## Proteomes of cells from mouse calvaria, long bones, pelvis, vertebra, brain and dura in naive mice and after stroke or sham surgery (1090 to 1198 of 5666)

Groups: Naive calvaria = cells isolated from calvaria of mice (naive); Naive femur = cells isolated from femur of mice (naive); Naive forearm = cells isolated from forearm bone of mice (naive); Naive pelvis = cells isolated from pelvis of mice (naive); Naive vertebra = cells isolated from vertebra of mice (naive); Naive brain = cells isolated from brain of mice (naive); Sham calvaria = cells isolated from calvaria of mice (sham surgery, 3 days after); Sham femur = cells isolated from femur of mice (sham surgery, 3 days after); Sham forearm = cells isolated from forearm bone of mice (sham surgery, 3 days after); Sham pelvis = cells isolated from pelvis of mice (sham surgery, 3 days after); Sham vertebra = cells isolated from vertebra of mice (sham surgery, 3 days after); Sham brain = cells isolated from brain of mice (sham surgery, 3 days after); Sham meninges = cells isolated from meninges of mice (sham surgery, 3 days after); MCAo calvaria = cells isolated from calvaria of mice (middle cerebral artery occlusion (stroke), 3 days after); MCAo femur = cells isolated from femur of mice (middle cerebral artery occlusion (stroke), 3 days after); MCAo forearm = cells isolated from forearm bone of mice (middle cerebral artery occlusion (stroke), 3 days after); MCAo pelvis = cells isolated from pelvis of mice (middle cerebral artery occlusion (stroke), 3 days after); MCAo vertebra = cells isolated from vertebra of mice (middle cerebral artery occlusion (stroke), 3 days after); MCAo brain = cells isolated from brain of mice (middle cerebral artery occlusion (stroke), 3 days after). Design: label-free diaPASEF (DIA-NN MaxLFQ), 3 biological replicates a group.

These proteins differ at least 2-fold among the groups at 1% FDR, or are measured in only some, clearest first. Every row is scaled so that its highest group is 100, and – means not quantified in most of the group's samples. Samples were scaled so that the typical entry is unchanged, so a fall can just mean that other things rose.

Gene name,Accession,Description,Naive calvaria,Naive femur,Naive forearm,Naive pelvis,Naive vertebra,Naive brain,Sham calvaria,Sham femur,Sham forearm,Sham pelvis,Sham vertebra,Sham brain,Sham meninges,MCAo calvaria,MCAo femur,MCAo forearm,MCAo pelvis,MCAo vertebra,MCAo brain
Myh7b/Myh3/Myh8/…,A2AQP0,Myosin-7B,–,3,12,11,80,–,5,4,13,20,88,–,–,6,3,15,8,100,–
Rbm42,Q91V81,RNA-binding protein 42,38,100,77,87,75,–,–,82,72,89,51,–,–,33,69,46,74,48,11
Ilk,O55222,Scaffold protein ILK,77,62,68,63,59,22,100,68,74,69,66,31,70,70,66,81,80,79,19
Eif3h,Q91WK2,Eukaryotic translation initiation factor 3 subunit H,93,79,75,82,70,20,84,80,76,65,66,24,42,100,80,92,93,74,20
Acsl1,P41216,Long-chain-fatty-acid--CoA ligase 1,34,24,29,35,100,29,30,33,36,43,91,25,22,38,22,33,39,99,21
Myoz2,Q9JJW5,Myozenin-2,–,–,11,13,77,–,–,–,15,16,64,–,–,–,7,16,12,100,–
Rpl23,P62830,Large ribosomal subunit protein uL14,73,54,51,57,58,18,70,73,62,59,64,23,55,74,51,54,71,100,14
Ccny,Q8BGU5,Cyclin-Y,–,34,24,30,25,91,–,21,33,21,22,86,–,–,16,28,16,19,100
Dynll2,Q9D0M5,"Dynein light chain 2, cytoplasmic",41,23,21,23,18,89,81,14,18,16,28,51,81,38,16,16,15,22,100
Tufm,Q8BFR5,"Elongation factor Tu, mitochondrial",32,32,34,35,69,83,37,33,32,40,66,90,52,38,23,40,35,61,100
Bltp2,Q5SYL3,Bridge-like lipid transfer protein family member 2,34,100,66,80,49,10,33,94,59,66,36,17,46,53,50,76,52,42,24
Ppp2ca,P63330,Serine/threonine-protein phosphatase 2A catalytic subunit alpha isoform,17,15,16,16,13,51,18,19,20,15,22,100,16,23,21,20,23,18,63
Chad,O55226,Chondroadherin,–,–,12,–,91,–,–,–,16,11,51,–,87,–,–,22,10,100,5
Samm50,Q8BGH2,Sorting and assembly machinery component 50 homolog,29,16,20,21,63,100,25,17,18,25,49,64,51,27,19,19,21,58,64
Ogdhl,E9Q7L0,Oxoglutarate dehydrogenase (succinyl-transferring),–,10,18,17,33,100,12,30,33,35,31,73,44,–,68,31,33,40,84
Optn,Q8K3K8,Optineurin,12,15,13,14,11,8,100,13,14,14,10,11,79,22,21,9,9,11,4
Cnn2,Q08093,Calponin-2,49,75,73,75,71,–,54,83,100,87,74,–,14,59,61,85,72,45,–
Eno1,P17182,Alpha-enolase,22,28,33,30,27,59,27,44,38,36,39,52,12,32,23,47,39,36,100
Otub1,Q7TQI3,Ubiquitin thioesterase OTUB1,28,36,38,35,33,100,26,31,35,33,33,66,17,28,38,34,35,33,92
Pcmt1,P23506,Protein-L-isoaspartate(D-aspartate) O-methyltransferase,16,26,25,24,25,68,22,27,28,29,30,53,14,21,31,23,24,20,100
Pkn2,Q8BWW9,Serine/threonine-protein kinase N2,27,19,18,20,40,98,17,23,16,22,27,71,–,15,23,19,18,31,100
Cenpp,Q9CZ92,Centromere protein P,100,10,12,20,19,20,27,–,–,–,2,–,–,51,43,9,13,31,–
Ap3m2,Q8R2R9,AP-3 complex subunit mu-2,–,–,–,–,–,100,–,–,4,–,–,54,–,–,–,–,–,–,45
Shisa4,Q8CA71,Protein shisa-4,–,–,–,–,4,95,–,–,–,–,–,93,–,–,–,–,–,–,100
Timm13,P62075,Mitochondrial import inner membrane translocase subunit Tim13,11,24,18,21,21,32,10,27,24,27,24,54,10,13,14,22,19,15,100
Gsk3b,Q9WV60,Glycogen synthase kinase-3 beta,–,24,23,20,19,98,–,22,18,14,15,100,–,27,30,26,20,25,87
Mcmbp,Q8R3C0,Mini-chromosome maintenance complex-binding protein,40,46,43,36,28,–,54,50,57,54,52,–,–,31,100,56,60,48,9
Plekhj1,Q9D240,Pleckstrin homology domain-containing family J member 1,68,52,52,62,61,13,88,60,69,84,71,33,100,50,74,59,51,65,20
Timm10b,Q9WV96,Mitochondrial import inner membrane translocase subunit Tim10 B,12,15,11,12,18,34,–,8,9,11,15,26,–,–,–,12,11,19,100
Abracl,Q4KML4,Costars family protein ABRACL,49,85,81,82,69,14,33,60,81,94,70,11,20,60,20,94,100,72,19
Slc39a8,Q91W10,Metal cation symporter ZIP8,40,5,7,9,9,9,100,9,9,8,10,18,90,78,6,16,18,29,9
Klc1,O88447,Kinesin light chain 1,22,32,30,29,30,81,23,30,30,29,28,92,32,26,15,25,23,22,100
Phgdh,Q61753,D-3-phosphoglycerate dehydrogenase,52,63,63,66,48,69,56,100,83,67,60,73,13,58,66,98,94,66,81
Ugdh,O70475,UDP-glucose 6-dehydrogenase,97,53,83,70,60,–,78,50,62,46,50,–,67,75,100,79,66,63,12
Srm,Q64674,Spermidine synthase,74,83,100,83,70,58,51,98,97,95,78,41,18,60,63,76,89,69,44
Rab14,Q91V41,Ras-related protein Rab-14,32,28,28,24,30,100,48,24,26,23,31,81,42,40,24,29,29,31,85
Pmm1,O35621,Phosphomannomutase 1,–,10,–,–,–,49,–,–,7,–,–,57,–,–,–,–,–,–,100
Crlf3,Q9Z2L7,Cytokine receptor-like factor 3,50,65,63,63,51,–,58,83,83,71,75,–,–,100,25,86,64,57,9
Tubb5,P99024,Tubulin beta-5 chain,28,24,22,21,20,73,16,21,24,21,20,79,13,28,19,22,26,27,100
Mctp2,Q5RJH2,Multiple C2 and transmembrane domain-containing protein 2,–,15,17,29,20,16,100,11,7,13,–,–,67,–,–,–,22,10,–
Trip12,G5E870,E3 ubiquitin-protein ligase TRIP12,60,67,68,66,54,24,98,77,68,70,65,23,100,49,83,81,76,60,31
Rhot1,Q8BG51,Mitochondrial Rho GTPase 1,20,21,22,22,37,100,17,21,21,20,29,56,45,17,25,17,23,27,62
Tmem50b,Q9D1X9,Transmembrane protein 50B,–,–,–,–,–,19,–,6,8,4,9,100,–,–,–,5,5,9,14
Limd2,Q8BGB5,LIM domain-containing protein 2,59,52,59,57,44,12,100,61,82,98,79,36,–,57,77,87,68,61,21
Rplp0,P14869,Large ribosomal subunit protein uL10,95,78,86,79,89,21,60,84,63,70,74,19,42,70,41,100,100,91,19
Cp,Q61147,Ceruloplasmin,27,15,15,14,31,9,50,14,14,16,27,10,100,35,16,13,15,25,11
Eif5,P59325,Eukaryotic translation initiation factor 5,43,88,77,82,75,32,46,100,84,91,66,49,16,51,43,92,61,58,57
Nherf1,P70441,Na(+)/H(+) exchange regulatory cofactor NHE-RF1,20,36,32,35,26,61,20,44,42,33,31,100,12,29,21,32,33,24,98
Lsr,Q99KG5,Lipolysis-stimulated lipoprotein receptor,–,13,14,19,29,80,–,15,8,8,12,100,–,–,–,13,12,–,61
Acadsb,Q9DBL1,"Short/branched chain specific acyl-CoA dehydrogenase, mitochondrial",15,–,16,17,54,43,–,15,16,15,35,46,100,34,44,13,20,45,28
Tex13c1,D3YU32,Testis-expressed protein 13C-1,–,–,–,–,–,22,–,3,–,–,7,100,12,–,–,–,–,–,20
Drosha,Q5HZJ0,Ribonuclease 3,–,–,5,5,–,–,100,4,7,5,5,–,–,–,11,8,6,14,–
Gng10,Q9CXP8,Guanine nucleotide-binding protein G(I)/G(S)/G(O) subunit gamma-10,13,19,16,17,19,36,9,18,15,15,12,100,20,19,8,13,12,12,67
Ptgr1,Q91YR9,Prostaglandin reductase 1,100,70,76,75,78,–,78,74,80,77,72,16,27,83,64,68,76,68,–
Fbxo2,Q80UW2,F-box only protein 2,–,–,–,–,–,52,–,–,–,–,7,87,–,–,–,–,–,–,100
Uba2,Q9Z1F9,SUMO-activating enzyme subunit 2,79,77,76,75,59,15,73,93,91,79,68,23,42,87,55,100,90,66,17
Ctnnb1,Q02248,Catenin beta-1,–,–,5,–,15,100,–,–,12,–,10,87,33,–,–,–,–,7,80
Pcnp,Q6P8I4,PEST proteolytic signal-containing nuclear protein,36,100,58,78,53,9,44,65,82,57,47,13,9,29,30,63,35,27,21
Hydin,Q80W93,Hydrocephalus-inducing protein,16,15,14,15,72,99,33,21,17,22,46,100,–,23,–,17,22,31,74
Pkn1,P70268,Serine/threonine-protein kinase N1,67,95,81,100,80,26,58,89,80,87,66,15,–,69,84,95,90,78,30
Exog,Q8C163,"Nuclease EXOG, mitochondrial",–,20,25,21,28,83,–,15,11,11,23,63,–,–,26,19,23,27,100
Fubp3,Q3TIX6,Far upstream element (FUSE)-binding protein 3,60,97,83,100,67,10,36,89,80,89,58,17,22,65,39,75,72,50,17
Cnksr3,Q8BMA3,Connector enhancer of kinase suppressor of ras 3,–,4,7,7,8,6,30,6,4,4,3,4,37,100,5,–,14,18,6
Fbll1,Q80WS3,RNA 2'-O-methyltransferase FBLL1,64,30,44,37,36,16,44,100,63,72,54,24,49,47,26,47,64,68,8
Nefl,P08551,Neurofilament light polypeptide,–,–,–,–,21,48,–,–,–,–,25,88,7,4,–,–,–,32,100
Rfc4,Q99J62,Replication factor C subunit 4,19,16,16,15,13,12,27,14,11,11,10,8,100,16,19,16,14,13,–
Prkaca/Prkacb,P05132,cAMP-dependent protein kinase catalytic subunit alpha,35,24,21,25,23,100,18,24,16,25,20,59,39,31,12,21,22,29,67
Stfa3,P35173,Stefin-3,–,6,5,–,–,–,34,72,38,59,47,–,–,18,100,46,75,32,–
P4hb,P09103,Protein disulfide-isomerase,50,77,73,70,78,16,66,90,100,92,97,25,61,66,38,100,87,67,31
Nudt21,Q9CQF3,Cleavage and polyadenylation specificity factor subunit 5,67,52,68,69,62,17,79,63,64,58,70,–,63,76,100,67,88,90,15
Gpr37l1,Q99JG2,G-protein coupled receptor 37-like 1,–,–,–,–,–,100,–,–,–,–,4,63,–,–,–,–,–,–,57
Slc12a2,P55012,Solute carrier family 12 member 2,–,8,9,6,33,60,–,8,–,8,32,76,100,18,–,7,–,29,54
Tprg1l,Q9DBS2,Tumor protein p63-regulated gene 1-like protein,12,13,15,15,16,100,–,13,11,9,10,31,–,12,36,14,18,14,52
Dmxl2,Q8BPN8,DmX-like protein 2,–,20,–,13,13,100,–,6,10,14,11,68,–,43,15,17,13,45,65
Mgll,O35678,Monoglyceride lipase,19,20,22,20,18,100,28,16,13,16,14,66,57,–,34,14,18,19,87
Cdipt,Q8VDP6,CDP-diacylglycerol--inositol 3-phosphatidyltransferase,34,13,22,20,22,100,22,16,14,15,20,43,44,20,13,13,15,20,54
Slc8a1,P70414,Sodium/calcium exchanger 1,–,–,–,–,–,77,–,–,–,–,5,100,–,–,–,–,–,–,73
Syncrip,Q7TMK9,Heterogeneous nuclear ribonucleoprotein Q,80,100,100,89,78,26,70,94,94,93,76,24,42,62,68,92,94,64,34
Itpr1,P11881,"Inositol 1,4,5-trisphosphate-gated calcium channel ITPR1",21,20,21,17,23,100,–,17,17,17,18,70,39,–,20,24,25,21,49
Pdap1,Q3UHX2,28 kDa heat- and acid-stable phosphoprotein,39,79,62,65,52,46,36,88,78,64,57,70,7,39,40,55,45,36,100
Rps4x,P62702,Small ribosomal subunit protein eS4,75,52,51,55,52,22,64,83,90,73,87,25,54,43,67,60,74,100,14
Map2k1,P31938,Dual specificity mitogen-activated protein kinase kinase 1,24,22,24,24,23,81,18,30,18,17,17,78,–,28,22,24,20,25,100
S100a11,P50543,Protein S100-A11,52,88,85,82,77,–,26,42,67,65,64,–,16,71,27,100,95,71,–
Stx6,Q9JKK1,Syntaxin-6,20,22,21,22,20,66,–,17,17,20,17,77,23,–,–,13,15,16,100
Casq2,O09161,Calsequestrin-2,–,–,12,7,92,–,–,–,6,8,52,–,–,–,–,19,8,100,–
Timm8b,P62077,Mitochondrial import inner membrane translocase subunit Tim8 B,17,30,25,26,29,43,13,25,22,26,27,58,10,24,20,33,28,25,100
Rpp25l,Q99JH1,Ribonuclease P protein subunit p25-like protein,–,20,22,26,–,–,–,48,84,57,49,–,–,–,100,10,21,–,–
Hspd1,P63038,"60 kDa heat shock protein, mitochondrial",21,33,29,29,46,56,20,30,28,32,38,73,28,23,16,30,26,33,100
Ddah2,Q99LD8,Putative hydrolase DDAH2,34,26,26,24,42,41,27,14,16,17,41,45,100,–,–,17,18,32,62
Enoph1,Q8BGB7,Enolase-phosphatase E1,34,29,25,26,24,66,22,30,23,35,20,65,–,41,9,29,23,21,100
Eif3i,Q9QZD9,Eukaryotic translation initiation factor 3 subunit I,88,84,85,79,68,20,86,96,84,78,74,21,39,100,57,88,91,79,22
Npc2,Q9Z0J0,NPC intracellular cholesterol transporter 2,37,69,47,53,48,–,80,100,88,64,92,23,54,84,88,73,77,59,10
Trim23,Q8BGX0,E3 ubiquitin-protein ligase TRIM23,18,18,20,18,22,79,10,16,11,12,15,24,20,17,9,22,20,19,100
Gdap1l1,Q8VE33,Ganglioside-induced differentiation-associated protein 1-like 1,–,–,–,–,–,100,–,–,–,–,5,74,11,–,–,–,–,–,72
Mfap4,Q9D1H9,Microfibril-associated glycoprotein 4,37,9,13,16,34,29,51,–,7,9,13,–,100,26,21,–,12,24,–
Eif3a,P23116,Eukaryotic translation initiation factor 3 subunit A,75,100,91,88,74,27,62,97,88,88,77,25,36,57,81,92,88,79,25
Rab2a,P53994,Ras-related protein Rab-2A,38,27,24,28,31,93,42,33,39,41,40,100,45,32,15,25,32,32,63
Ndufa11,Q9D8B4,NADH dehydrogenase [ubiquinone] 1 alpha subcomplex subunit 11,34,–,18,19,66,100,73,12,20,20,60,46,55,23,–,20,19,51,64
Dennd5a,Q6PAL8,DENN domain-containing protein 5A,100,8,12,15,18,12,14,7,3,3,13,–,–,–,29,8,12,28,3
Nucks1,Q80XU3,Nuclear ubiquitous casein and cyclin-dependent kinase substrate 1,33,26,42,41,26,6,15,68,100,74,60,24,24,30,20,25,19,59,16
Zmym2,Q9CU65,Zinc finger MYM-type protein 2,16,3,6,5,5,4,82,6,9,7,8,11,100,35,17,7,11,28,5
Slc39a6,Q8C145,Zinc transporter ZIP6,–,–,–,–,–,72,–,–,–,–,–,100,–,–,–,–,5,–,89
Scg2,Q03517,Secretogranin-2,–,6,–,–,6,50,–,–,–,–,6,58,8,–,–,–,–,2,100
Eps15l1,Q60902,Epidermal growth factor receptor substrate 15-like 1,25,37,31,34,29,72,17,33,31,31,23,74,19,25,23,31,29,24,100
Lrrcc1,Q69ZB0,Leucine-rich repeat and coiled-coil domain-containing protein 1,34,11,18,18,20,15,47,16,15,16,18,9,28,100,50,21,26,61,6
Sec61a1,P61620,Protein transport protein Sec61 subunit alpha isoform 1,67,24,35,32,42,12,100,42,35,34,63,28,91,61,41,49,48,60,9
Dnajc6,Q80TZ3,Auxilin,–,–,–,–,–,100,–,–,–,–,7,74,–,–,–,–,–,–,89
Ctcf,Q61164,Transcriptional repressor CTCF,66,48,51,61,42,11,44,60,86,84,100,9,58,17,48,52,60,53,–
Snrpe,P62305,Small nuclear ribonucleoprotein E,72,63,76,64,64,15,69,78,56,59,50,19,67,100,66,49,64,82,11